## Positive-mode lipid profiles of mouse bone marrow-derived macrophages treated with hippuric acid, LPS plus IFNγ, or both (1 to 217 of 434)

Mouse bone marrow-derived macrophages were left untreated, exposed to hippuric acid alone, stimulated with LPS plus IFNγ, or pre-treated with hippuric acid before the same stimulation, and were harvested 24 hours later. Hippuric acid is the glycine conjugate of benzoic acid, which gut microbes generate from dietary aromatic compounds. LPS acts through TLR4 and MyD88, and together with IFNγ it drives the inflammatory, M1-like macrophage state. Lipids were measured by reversed-phase LC-MS/MS in positive-ion mode.

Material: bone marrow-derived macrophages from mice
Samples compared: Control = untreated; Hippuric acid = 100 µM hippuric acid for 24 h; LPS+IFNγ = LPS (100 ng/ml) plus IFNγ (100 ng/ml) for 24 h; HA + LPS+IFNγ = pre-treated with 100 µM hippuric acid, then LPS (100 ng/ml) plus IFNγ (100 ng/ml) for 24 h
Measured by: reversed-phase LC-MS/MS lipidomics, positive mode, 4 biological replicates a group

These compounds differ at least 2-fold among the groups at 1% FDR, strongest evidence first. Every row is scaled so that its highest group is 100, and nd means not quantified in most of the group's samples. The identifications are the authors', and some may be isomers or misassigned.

TG 16:1_18:1_18:1: Control = 2, Hippuric acid = 2, LPS+IFNγ = 94, HA + LPS+IFNγ = 100; TG 18:1_18:1_20:3: Control = 1, Hippuric acid = 1, LPS+IFNγ = 100, HA + LPS+IFNγ = 96; TG 16:1_14:0_20:4: Control = 2, Hippuric acid = 2, LPS+IFNγ = 100, HA + LPS+IFNγ = 63; TG 18:1_17:1_18:1: Control = 3, Hippuric acid = 3, LPS+IFNγ = 95, HA + LPS+IFNγ = 100; TG 16:0_14:0_22:6: Control = 4, Hippuric acid = 4, LPS+IFNγ = 100, HA + LPS+IFNγ = 80; TG 18:1_18:1_18:1: Control = 4, Hippuric acid = 5, LPS+IFNγ = 89, HA + LPS+IFNγ = 100; TG 16:1_18:1_22:4: Control = 4, Hippuric acid = 5, LPS+IFNγ = 100, HA + LPS+IFNγ = 96; TG 16:1_16:1_18:1: Control = 3, Hippuric acid = 3, LPS+IFNγ = 100, HA + LPS+IFNγ = 93; TG 16:0_18:1_18:1: Control = 5, Hippuric acid = 5, LPS+IFNγ = 89, HA + LPS+IFNγ = 100; TG 18:0_18:1_18:1: Control = 5, Hippuric acid = 5, LPS+IFNγ = 95, HA + LPS+IFNγ = 100; TG 16:0_14:0_20:3: Control = 5, Hippuric acid = 5, LPS+IFNγ = 100, HA + LPS+IFNγ = 92; TG 16:0_14:0_18:1: Control = 5, Hippuric acid = 5, LPS+IFNγ = 96, HA + LPS+IFNγ = 100; TG 18:1_18:1_24:1: Control = 3, Hippuric acid = 4, LPS+IFNγ = 60, HA + LPS+IFNγ = 100; TG 16:0_18:1_20:3: Control = 4, Hippuric acid = 5, LPS+IFNγ = 94, HA + LPS+IFNγ = 100; PC 16:1_18:2: Control = 5, Hippuric acid = 6, LPS+IFNγ = 100, HA + LPS+IFNγ = 76; TG 18:1_14:0_22:6: Control = 4, Hippuric acid = 4, LPS+IFNγ = 100, HA + LPS+IFNγ = 89; TG 16:0_16:0_18:1: Control = 6, Hippuric acid = 6, LPS+IFNγ = 86, HA + LPS+IFNγ = 100; TG 18:1_18:1_18:2: Control = 2, Hippuric acid = 2, LPS+IFNγ = 100, HA + LPS+IFNγ = 91; TG 18:0_16:0_18:1: Control = 7, Hippuric acid = 6, LPS+IFNγ = 89, HA + LPS+IFNγ = 100; TG 17:0_18:1_18:1: Control = 3, Hippuric acid = 3, LPS+IFNγ = 97, HA + LPS+IFNγ = 100.
TG 16:0_17:1_22:6: Control = 6, Hippuric acid = 6, LPS+IFNγ = 100, HA + LPS+IFNγ = 96; CE 20:4: Control = 91, Hippuric acid = 100, LPS+IFNγ = 5, HA + LPS+IFNγ = 6; TG 16:0_14:2_16:0: Control = 3, Hippuric acid = 3, LPS+IFNγ = 100, HA + LPS+IFNγ = 77; TG 16:0_17:0_18:1: Control = 6, Hippuric acid = 7, LPS+IFNγ = 90, HA + LPS+IFNγ = 100; TG 16:0_17:1_18:1: Control = 3, Hippuric acid = 3, LPS+IFNγ = 97, HA + LPS+IFNγ = 100; PC 14:0_14:0: Control = 4, Hippuric acid = 4, LPS+IFNγ = 100, HA + LPS+IFNγ = 52; TG 16:1_18:1_22:5: Control = 5, Hippuric acid = 5, LPS+IFNγ = 100, HA + LPS+IFNγ = 95; TG 18:0_17:1_22:6: Control = 6, Hippuric acid = 6, LPS+IFNγ = 100, HA + LPS+IFNγ = 98; TG 15:0_16:0_22:6: Control = 6, Hippuric acid = 7, LPS+IFNγ = 96, HA + LPS+IFNγ = 100; TG 16:0_14:1_20:4: Control = 2, Hippuric acid = 3, LPS+IFNγ = 94, HA + LPS+IFNγ = 100; CE 22:4: Control = 82, Hippuric acid = 100, LPS+IFNγ = 5, HA + LPS+IFNγ = 7; TG 18:1_17:1_18:2: Control = 6, Hippuric acid = 6, LPS+IFNγ = 91, HA + LPS+IFNγ = 100; TG 16:0_18:1_18:3: Control = 7, Hippuric acid = 7, LPS+IFNγ = 100, HA + LPS+IFNγ = 93; TG 14:0_17:1_22:5: Control = 5, Hippuric acid = 5, LPS+IFNγ = 100, HA + LPS+IFNγ = 91; TG 16:0_17:0_22:6: Control = 7, Hippuric acid = 7, LPS+IFNγ = 96, HA + LPS+IFNγ = 100; TG 16:0_18:1_22:6: Control = 8, Hippuric acid = 9, LPS+IFNγ = 100, HA + LPS+IFNγ = 99; TG 16:0_18:2_18:2: Control = 3, Hippuric acid = 2, LPS+IFNγ = 100, HA + LPS+IFNγ = 79; TG 16:1_14:0_22:5: Control = 3, Hippuric acid = 3, LPS+IFNγ = 100, HA + LPS+IFNγ = 75; TG 16:0_16:0_20:3: Control = 8, Hippuric acid = 8, LPS+IFNγ = 91, HA + LPS+IFNγ = 100; TG 15:0_18:1_18:2: Control = 5, Hippuric acid = 6, LPS+IFNγ = 99, HA + LPS+IFNγ = 100.
LPC O-20:2: Control = 72, Hippuric acid = 100, LPS+IFNγ = 4, HA + LPS+IFNγ = 5; TG 16:0_14:0_20:4: Control = 9, Hippuric acid = 9, LPS+IFNγ = 100, HA + LPS+IFNγ = 91; TG 19:1_18:0_18:1: Control = 8, Hippuric acid = 8, LPS+IFNγ = 89, HA + LPS+IFNγ = 100; TG 14:0_17:1_20:4: Control = 4, Hippuric acid = 5, LPS+IFNγ = 100, HA + LPS+IFNγ = 76; TG 15:0_16:0_18:1: Control = 7, Hippuric acid = 6, LPS+IFNγ = 89, HA + LPS+IFNγ = 100; TG 16:0_16:0_20:5: Control = 8, Hippuric acid = 8, LPS+IFNγ = 100, HA + LPS+IFNγ = 95; TG 18:0_16:0_16:0: Control = 10, Hippuric acid = 9, LPS+IFNγ = 84, HA + LPS+IFNγ = 100; TG 16:0_14:0_16:0: Control = 7, Hippuric acid = 7, LPS+IFNγ = 95, HA + LPS+IFNγ = 100; TG O-16:0_22:4_22:4: Control = 100, Hippuric acid = 99, LPS+IFNγ = 8, HA + LPS+IFNγ = 10; TG 16:0_14:0_14:0: Control = 6, Hippuric acid = 7, LPS+IFNγ = 100, HA + LPS+IFNγ = 81; LPC O-20:4: Control = 80, Hippuric acid = 100, LPS+IFNγ = 6, HA + LPS+IFNγ = 7; TG 16:0_14:1_18:1: Control = 4, Hippuric acid = 4, LPS+IFNγ = 100, HA + LPS+IFNγ = 89; TG 16:0_16:0_22:6: Control = 10, Hippuric acid = 10, LPS+IFNγ = 99, HA + LPS+IFNγ = 100; TG 16:0_17:0_20:3: Control = 9, Hippuric acid = 10, LPS+IFNγ = 93, HA + LPS+IFNγ = 100; TG 18:1_18:2_18:3: Control = 8, Hippuric acid = 9, LPS+IFNγ = 100, HA + LPS+IFNγ = 95; TG 18:0_17:0_22:6: Control = 8, Hippuric acid = 10, LPS+IFNγ = 93, HA + LPS+IFNγ = 100; LPS O-18:0: Control = 89, Hippuric acid = 100, LPS+IFNγ = 7, HA + LPS+IFNγ = 9; TG 18:0_18:1_20:3: Control = 9, Hippuric acid = 10, LPS+IFNγ = 92, HA + LPS+IFNγ = 100; TG 15:0_16:0_20:3: Control = 6, Hippuric acid = 6, LPS+IFNγ = 100, HA + LPS+IFNγ = 100; TG 16:0_12:0_18:1: Control = 6, Hippuric acid = 4, LPS+IFNγ = 100, HA + LPS+IFNγ = 94.
TG 20:1_18:1_18:1: Control = 6, Hippuric acid = 5, LPS+IFNγ = 96, HA + LPS+IFNγ = 100; TG 18:0_18:1_22:6: Control = 11, Hippuric acid = 12, LPS+IFNγ = 95, HA + LPS+IFNγ = 100; TG 18:0_18:1_20:0: Control = 10, Hippuric acid = 11, LPS+IFNγ = 89, HA + LPS+IFNγ = 100; PE 18:1_18:1: Control = 13, Hippuric acid = 13, LPS+IFNγ = 100, HA + LPS+IFNγ = 87; CE 22:5: Control = 77, Hippuric acid = 100, LPS+IFNγ = 8, HA + LPS+IFNγ = 10; TG 19:1_16:0_18:0: Control = 9, Hippuric acid = 9, LPS+IFNγ = 83, HA + LPS+IFNγ = 100; PC 15:0_14:0: Control = 8, Hippuric acid = 10, LPS+IFNγ = 100, HA + LPS+IFNγ = 77; TG 17:0_18:1_20:4: Control = 11, Hippuric acid = 12, LPS+IFNγ = 96, HA + LPS+IFNγ = 100; TG 18:0_16:0_20:3: Control = 12, Hippuric acid = 13, LPS+IFNγ = 92, HA + LPS+IFNγ = 100; TG 18:1_14:0_20:4: Control = 9, Hippuric acid = 9, LPS+IFNγ = 100, HA + LPS+IFNγ = 95; TG 16:0_16:0_16:0: Control = 11, Hippuric acid = 12, LPS+IFNγ = 82, HA + LPS+IFNγ = 100; LPC O-18:1: Control = 81, Hippuric acid = 100, LPS+IFNγ = 7, HA + LPS+IFNγ = 9; TG 19:1_18:1_20:4: Control = 6, Hippuric acid = 7, LPS+IFNγ = 100, HA + LPS+IFNγ = 91; TG 16:0_14:2_18:1: Control = 7, Hippuric acid = 8, LPS+IFNγ = 100, HA + LPS+IFNγ = 83; TG 18:0_18:0_18:1: Control = 12, Hippuric acid = 13, LPS+IFNγ = 88, HA + LPS+IFNγ = 100; TG O-18:0_22:4_22:4: Control = 92, Hippuric acid = 100, LPS+IFNγ = 12, HA + LPS+IFNγ = 12; TG 18:1_18:1_24:0: Control = 12, Hippuric acid = 10, LPS+IFNγ = 87, HA + LPS+IFNγ = 100; TG 18:0_15:0_16:0: Control = 12, Hippuric acid = 12, LPS+IFNγ = 88, HA + LPS+IFNγ = 100; TG 16:0_14:1_22:6: Control = 10, Hippuric acid = 11, LPS+IFNγ = 100, HA + LPS+IFNγ = 65; TG 18:1_18:2_18:2: Control = 5, Hippuric acid = 5, LPS+IFNγ = 100, HA + LPS+IFNγ = 86.
TG 18:0_18:1_20:4: Control = 15, Hippuric acid = 16, LPS+IFNγ = 85, HA + LPS+IFNγ = 100; TG 16:0_16:0_18:2: Control = 11, Hippuric acid = 12, LPS+IFNγ = 100, HA + LPS+IFNγ = 100; TG 15:0_18:1_20:4: Control = 8, Hippuric acid = 9, LPS+IFNγ = 100, HA + LPS+IFNγ = 91; TG 18:0_16:0_22:5: Control = 15, Hippuric acid = 16, LPS+IFNγ = 85, HA + LPS+IFNγ = 100; HexCer 18:0;O2/24:1: Control = 10, Hippuric acid = 10, LPS+IFNγ = 85, HA + LPS+IFNγ = 100; TG 16:0_12:0_20:4: Control = 1, Hippuric acid = 3, LPS+IFNγ = 100, HA + LPS+IFNγ = 90; TG 16:0_18:1_24:1: Control = 9, Hippuric acid = 11, LPS+IFNγ = 78, HA + LPS+IFNγ = 100; TG 15:0_18:1_22:5: Control = 10, Hippuric acid = 11, LPS+IFNγ = 100, HA + LPS+IFNγ = 96; TG 18:1_14:1_22:6: Control = 10, Hippuric acid = 11, LPS+IFNγ = 100, HA + LPS+IFNγ = 70; TG 16:0_18:1_22:5: Control = 12, Hippuric acid = 13, LPS+IFNγ = 95, HA + LPS+IFNγ = 100; PC 18:4_18:0: Control = 100, Hippuric acid = 85, LPS+IFNγ = 5, HA + LPS+IFNγ = 60; TG 18:0_16:0_22:6: Control = 15, Hippuric acid = 15, LPS+IFNγ = 96, HA + LPS+IFNγ = 100; PS 18:1_18:2: Control = 13, Hippuric acid = 15, LPS+IFNγ = 100, HA + LPS+IFNγ = 98; PC O-20:3_22:6: Control = 100, Hippuric acid = 69, LPS+IFNγ = 7, HA + LPS+IFNγ = 14; TG 15:0_16:0_20:4: Control = 15, Hippuric acid = 16, LPS+IFNγ = 100, HA + LPS+IFNγ = 96; TG 18:0_18:0_20:3: Control = 17, Hippuric acid = 17, LPS+IFNγ = 84, HA + LPS+IFNγ = 100; TG 15:0_16:0_16:0: Control = 13, Hippuric acid = 12, LPS+IFNγ = 90, HA + LPS+IFNγ = 100; LPC O-14:0: Control = 77, Hippuric acid = 100, LPS+IFNγ = 7, HA + LPS+IFNγ = 13; TG 16:0_12:0_14:0: Control = 11, Hippuric acid = 12, LPS+IFNγ = 100, HA + LPS+IFNγ = 69; HexCer 18:0;O2/24:0: Control = 13, Hippuric acid = 13, LPS+IFNγ = 92, HA + LPS+IFNγ = 100.
TG 18:0_17:0_20:4: Control = 16, Hippuric acid = 18, LPS+IFNγ = 92, HA + LPS+IFNγ = 100; PE 18:1_18:2: Control = 8, Hippuric acid = 9, LPS+IFNγ = 100, HA + LPS+IFNγ = 89; PC 18:1_20:1: Control = 46, Hippuric acid = 100, LPS+IFNγ = <1, HA + LPS+IFNγ = 29; PC O-20:3_20:4: Control = 100, Hippuric acid = 81, LPS+IFNγ = 12, HA + LPS+IFNγ = 19; TG 16:1_18:1_18:2: Control = 8, Hippuric acid = 15, LPS+IFNγ = 100, HA + LPS+IFNγ = 100; TG 17:0_18:1_20:3: Control = 12, Hippuric acid = 12, LPS+IFNγ = 90, HA + LPS+IFNγ = 100; TG 18:0_18:0_20:4: Control = 18, Hippuric acid = 20, LPS+IFNγ = 88, HA + LPS+IFNγ = 100; LPS 18:0: Control = 82, Hippuric acid = 100, LPS+IFNγ = 9, HA + LPS+IFNγ = 17; PS O-18:1_22:5: Control = 100, Hippuric acid = 82, LPS+IFNγ = 10, HA + LPS+IFNγ = 9; TG 16:1_18:2_22:6: Control = 15, Hippuric acid = 16, LPS+IFNγ = 100, HA + LPS+IFNγ = 75; LPC 19:1: Control = 80, Hippuric acid = 100, LPS+IFNγ = 11, HA + LPS+IFNγ = 15; PC O-16:0_16:0: Control = 100, Hippuric acid = 90, LPS+IFNγ = 19, HA + LPS+IFNγ = 19; TG 18:0_16:0_17:0: Control = 16, Hippuric acid = 15, LPS+IFNγ = 84, HA + LPS+IFNγ = 100; Cer 18:1;O3/16:1: Control = 96, Hippuric acid = 100, LPS+IFNγ = 11, HA + LPS+IFNγ = 21; TG 16:0_18:1_20:4: Control = 19, Hippuric acid = 20, LPS+IFNγ = 91, HA + LPS+IFNγ = 100; Cer 18:2;O2/16:1: Control = 95, Hippuric acid = 100, LPS+IFNγ = 11, HA + LPS+IFNγ = 21; TG O-16:0_22:4_22:5: Control = 100, Hippuric acid = 97, LPS+IFNγ = 17, HA + LPS+IFNγ = 20; PC 17:1_16:1: Control = 17, Hippuric acid = 20, LPS+IFNγ = 100, HA + LPS+IFNγ = 100; TG O-16:0_22:4_22:6: Control = 100, Hippuric acid = 94, LPS+IFNγ = 18, HA + LPS+IFNγ = 17; TG 18:0_18:1_22:5: Control = 13, Hippuric acid = 14, LPS+IFNγ = 100, HA + LPS+IFNγ = 82.
PC 20:1_22:4: Control = 15, Hippuric acid = 19, LPS+IFNγ = 100, HA + LPS+IFNγ = 71; TG 17:0_18:1_22:3: Control = 16, Hippuric acid = 15, LPS+IFNγ = 95, HA + LPS+IFNγ = 100; TG 16:0_13:0_22:4: Control = 3, Hippuric acid = 4, LPS+IFNγ = 100, HA + LPS+IFNγ = 32; LPC O-16:0: Control = 67, Hippuric acid = 100, LPS+IFNγ = 11, HA + LPS+IFNγ = 15; TG O-18:0_22:4_22:5: Control = 100, Hippuric acid = 97, LPS+IFNγ = 18, HA + LPS+IFNγ = 15; Cer 17:0;O2/16:0: Control = 100, Hippuric acid = 87, LPS+IFNγ = 9, HA + LPS+IFNγ = 8; PE 16:0_18:2: Control = 16, Hippuric acid = 16, LPS+IFNγ = 100, HA + LPS+IFNγ = 87; TG 18:0_18:0_22:5: Control = 21, Hippuric acid = 23, LPS+IFNγ = 89, HA + LPS+IFNγ = 100; LPC 22:5: Control = 52, Hippuric acid = 100, LPS+IFNγ = 6, HA + LPS+IFNγ = 17; PC O-20:4_22:6: Control = 100, Hippuric acid = 77, LPS+IFNγ = 13, HA + LPS+IFNγ = 21; PC O-18:1_22:5: Control = 100, Hippuric acid = 93, LPS+IFNγ = 21, HA + LPS+IFNγ = 24; TG 16:0_18:1_22:4: Control = 21, Hippuric acid = 22, LPS+IFNγ = 93, HA + LPS+IFNγ = 100; TG 16:0_16:0_22:5: Control = 19, Hippuric acid = 19, LPS+IFNγ = 98, HA + LPS+IFNγ = 100; TG 18:1_18:1_22:5: Control = 22, Hippuric acid = 22, LPS+IFNγ = 90, HA + LPS+IFNγ = 100; PC O-14:1_18:0: Control = 86, Hippuric acid = 100, LPS+IFNγ = 15, HA + LPS+IFNγ = 13; PS O-18:0_20:4: Control = 100, Hippuric acid = 100, LPS+IFNγ = 22, HA + LPS+IFNγ = 21; PE 18:0_18:2: Control = 24, Hippuric acid = 23, LPS+IFNγ = 100, HA + LPS+IFNγ = 88; LPC 22:6: Control = 46, Hippuric acid = 100, LPS+IFNγ = 6, HA + LPS+IFNγ = 14; LPC 20:2: Control = 81, Hippuric acid = 100, LPS+IFNγ = 11, HA + LPS+IFNγ = 18; LPC O-18:3: Control = 76, Hippuric acid = 100, LPS+IFNγ = 13, HA + LPS+IFNγ = 14.
TG 16:0_16:0_22:4: Control = 22, Hippuric acid = 23, LPS+IFNγ = 94, HA + LPS+IFNγ = 100; TG 18:0_18:1_22:3: Control = 23, Hippuric acid = 23, LPS+IFNγ = 83, HA + LPS+IFNγ = 100; TG 18:1_17:1_22:6: Control = 12, Hippuric acid = 13, LPS+IFNγ = 87, HA + LPS+IFNγ = 100; LPC O-16:1: Control = 77, Hippuric acid = 100, LPS+IFNγ = 14, HA + LPS+IFNγ = 12; TG 18:1_18:2_22:1: Control = 24, Hippuric acid = 27, LPS+IFNγ = 92, HA + LPS+IFNγ = 100; TG 16:0_16:0_17:0: Control = 16, Hippuric acid = 16, LPS+IFNγ = 99, HA + LPS+IFNγ = 100; LPC 20:1: Control = 78, Hippuric acid = 100, LPS+IFNγ = 15, HA + LPS+IFNγ = 21; PC O-18:3_18:1: Control = 91, Hippuric acid = 100, LPS+IFNγ = 15, HA + LPS+IFNγ = 11; LPC 22:4: Control = 51, Hippuric acid = 100, LPS+IFNγ = 7, HA + LPS+IFNγ = 24; Cer 18:0;O2/24:0: Control = 22, Hippuric acid = 21, LPS+IFNγ = 80, HA + LPS+IFNγ = 100; TG 18:0_16:0_20:4: Control = 25, Hippuric acid = 26, LPS+IFNγ = 81, HA + LPS+IFNγ = 100; TG 18:0_17:0_22:4: Control = 21, Hippuric acid = 24, LPS+IFNγ = 90, HA + LPS+IFNγ = 100; Cer 18:1;O2/18:0: Control = 100, Hippuric acid = 85, LPS+IFNγ = 21, HA + LPS+IFNγ = 32; Cer 18:0;O3/18:0: Control = 100, Hippuric acid = 95, LPS+IFNγ = 21, HA + LPS+IFNγ = 33; CAR 17:1: Control = 16, Hippuric acid = 19, LPS+IFNγ = 89, HA + LPS+IFNγ = 100; LPC O-20:3: Control = 79, Hippuric acid = 100, LPS+IFNγ = 16, HA + LPS+IFNγ = 19; HexCer 18:0;O2/22:0: Control = 21, Hippuric acid = 21, LPS+IFNγ = 89, HA + LPS+IFNγ = 100; TG 18:0_18:0_22:6: Control = 24, Hippuric acid = 29, LPS+IFNγ = 90, HA + LPS+IFNγ = 100; PC 18:2_18:4: Control = 21, Hippuric acid = 28, LPS+IFNγ = 100, HA + LPS+IFNγ = 59; Cer 18:0;O2/24:0;O: Control = 23, Hippuric acid = 25, LPS+IFNγ = 73, HA + LPS+IFNγ = 100.
TG 18:2_18:2_22:6: Control = 25, Hippuric acid = 26, LPS+IFNγ = 100, HA + LPS+IFNγ = 73; PC 18:2_18:2: Control = 21, Hippuric acid = 22, LPS+IFNγ = 99, HA + LPS+IFNγ = 100; PC 16:1_16:1: Control = 20, Hippuric acid = 23, LPS+IFNγ = 100, HA + LPS+IFNγ = 92; PS 16:0_18:2: Control = 26, Hippuric acid = 27, LPS+IFNγ = 100, HA + LPS+IFNγ = 93; PC 19:1_18:1: Control = 26, Hippuric acid = 28, LPS+IFNγ = 100, HA + LPS+IFNγ = 86; PE 18:0_16:1: Control = 29, Hippuric acid = 28, LPS+IFNγ = 100, HA + LPS+IFNγ = 94; PC O-20:0_20:4: Control = 92, Hippuric acid = 100, LPS+IFNγ = 29, HA + LPS+IFNγ = 28; PC O-18:3_20:4: Control = 100, Hippuric acid = 60, LPS+IFNγ = 14, HA + LPS+IFNγ = 19; TG 18:0_16:0_18:0: Control = 26, Hippuric acid = 26, LPS+IFNγ = 85, HA + LPS+IFNγ = 100; TG 14:0_20:3_22:6: Control = 26, Hippuric acid = 26, LPS+IFNγ = 100, HA + LPS+IFNγ = 85; CAR 16:0: Control = 21, Hippuric acid = 19, LPS+IFNγ = 96, HA + LPS+IFNγ = 100; Cer 17:1;O2/24:1: Control = 98, Hippuric acid = 100, LPS+IFNγ = 21, HA + LPS+IFNγ = 26; TG 15:0_14:0_14:0: Control = 20, Hippuric acid = 21, LPS+IFNγ = 100, HA + LPS+IFNγ = 79; TG 16:1_18:2_18:2: Control = 4, Hippuric acid = 4, LPS+IFNγ = 100, HA + LPS+IFNγ = 33; TG 15:0_14:0_16:0: Control = 21, Hippuric acid = 20, LPS+IFNγ = 100, HA + LPS+IFNγ = 94; TG 18:0_20:0_20:4: Control = 25, Hippuric acid = 27, LPS+IFNγ = 92, HA + LPS+IFNγ = 100; LPC 16:0: Control = 70, Hippuric acid = 100, LPS+IFNγ = 16, HA + LPS+IFNγ = 23; Cer 41:0;O3;O: Control = 100, Hippuric acid = 90, LPS+IFNγ = 23, HA + LPS+IFNγ = 15; Cer 17:1;O2/24:0;O: Control = 87, Hippuric acid = 100, LPS+IFNγ = 25, HA + LPS+IFNγ = 26; PC 16:0_20:2: Control = 40, Hippuric acid = 100, LPS+IFNγ = 2, HA + LPS+IFNγ = 42.
CAR 18:1: Control = 23, Hippuric acid = 27, LPS+IFNγ = 100, HA + LPS+IFNγ = 94; LPC O-16:2: Control = 71, Hippuric acid = 100, LPS+IFNγ = 16, HA + LPS+IFNγ = 20; TG 18:2_18:2_18:2: Control = 4, Hippuric acid = 4, LPS+IFNγ = 100, HA + LPS+IFNγ = 50; PC O-20:4_18:2: Control = 94, Hippuric acid = 100, LPS+IFNγ = 22, HA + LPS+IFNγ = 23; Cer 18:0;O2/24:1: Control = 26, Hippuric acid = 29, LPS+IFNγ = 77, HA + LPS+IFNγ = 100; TG 18:1_17:1_20:3: Control = 14, Hippuric acid = 15, LPS+IFNγ = 100, HA + LPS+IFNγ = 93; PC O-18:1_20:4: Control = 100, Hippuric acid = 98, LPS+IFNγ = 28, HA + LPS+IFNγ = 32; LPC 17:1: Control = 79, Hippuric acid = 100, LPS+IFNγ = 11, HA + LPS+IFNγ = 24; PC O-16:0_24:2: Control = 99, Hippuric acid = 100, LPS+IFNγ = 31, HA + LPS+IFNγ = 28; Cer 18:1;O3/23:0: Control = 100, Hippuric acid = 87, LPS+IFNγ = 23, HA + LPS+IFNγ = 15; LPC 18:3: Control = 72, Hippuric acid = 100, LPS+IFNγ = 16, HA + LPS+IFNγ = 23; PE 17:0_22:6: Control = 32, Hippuric acid = 27, LPS+IFNγ = 100, HA + LPS+IFNγ = 88; Cer 17:0;O3/24:0: Control = 85, Hippuric acid = 100, LPS+IFNγ = 25, HA + LPS+IFNγ = 27; CAR 17:0: Control = 13, Hippuric acid = 14, LPS+IFNγ = 84, HA + LPS+IFNγ = 100; PC O-20:4_22:4: Control = 100, Hippuric acid = 78, LPS+IFNγ = 21, HA + LPS+IFNγ = 29; PE 14:0_20:4: Control = 25, Hippuric acid = 27, LPS+IFNγ = 100, HA + LPS+IFNγ = 73; PE 18:1_22:6: Control = 31, Hippuric acid = 28, LPS+IFNγ = 100, HA + LPS+IFNγ = 87; TG 18:0_18:1_22:4: Control = 22, Hippuric acid = 32, LPS+IFNγ = 87, HA + LPS+IFNγ = 100; PE 20:4_22:6: Control = 100, Hippuric acid = 91, LPS+IFNγ = 33, HA + LPS+IFNγ = 25; PC O-18:3_18:2: Control = 100, Hippuric acid = 98, LPS+IFNγ = 21, HA + LPS+IFNγ = 17.
Cer 19:2;O2/18:0;O2: Control = 100, Hippuric acid = 87, LPS+IFNγ = 25, HA + LPS+IFNγ = 47; Cer 18:2;O2/24:1: Control = 100, Hippuric acid = 88, LPS+IFNγ = 21, HA + LPS+IFNγ = 23; PC O-18:3_16:0: Control = 100, Hippuric acid = 80, LPS+IFNγ = 25, HA + LPS+IFNγ = 26; PC 14:0_20:4: Control = 25, Hippuric acid = 30, LPS+IFNγ = 100, HA + LPS+IFNγ = 62; TG O-18:1_20:4_20:4: Control = 100, Hippuric acid = 96, LPS+IFNγ = 31, HA + LPS+IFNγ = 30; CE 22:6: Control = 77, Hippuric acid = 100, LPS+IFNγ = 22, HA + LPS+IFNγ = 26; TG O-18:2_20:4_20:4: Control = 100, Hippuric acid = 100, LPS+IFNγ = 32, HA + LPS+IFNγ = 34; TG 16:0_16:0_20:4: Control = 32, Hippuric acid = 32, LPS+IFNγ = 90, HA + LPS+IFNγ = 100; PC O-18:3_18:0: Control = 98, Hippuric acid = 100, LPS+IFNγ = 26, HA + LPS+IFNγ = 28; Cer 18:1;O2/16:0: Control = 100, Hippuric acid = 89, LPS+IFNγ = 29, HA + LPS+IFNγ = 42; PC O-18:0_20:4: Control = 92, Hippuric acid = 100, LPS+IFNγ = 35, HA + LPS+IFNγ = 29; TG 18:1_20:4_22:6: Control = 29, Hippuric acid = 32, LPS+IFNγ = 100, HA + LPS+IFNγ = 84; Cer 18:0;O3/16:0: Control = 100, Hippuric acid = 88, LPS+IFNγ = 28, HA + LPS+IFNγ = 43; LPC 18:1: Control = 71, Hippuric acid = 100, LPS+IFNγ = 11, HA + LPS+IFNγ = 19; SM 42:0;O2: Control = 28, Hippuric acid = 31, LPS+IFNγ = 100, HA + LPS+IFNγ = 90; PS 18:1_22:6: Control = 23, Hippuric acid = 22, LPS+IFNγ = 82, HA + LPS+IFNγ = 100; TG O-16:0_16:0_22:6: Control = 30, Hippuric acid = 31, LPS+IFNγ = 89, HA + LPS+IFNγ = 100.

Many triglycerides, including those carrying 16:1, 18:1 and polyunsaturated chains, sit at only a few percent of their peak in unstimulated cells and rise sharply in both LPS plus IFNγ groups. Cholesteryl esters such as CE 20:4 and CE 22:4 follow the opposite pattern and are highest without stimulation. Hippuric acid alone leaves these rows close to the untreated level.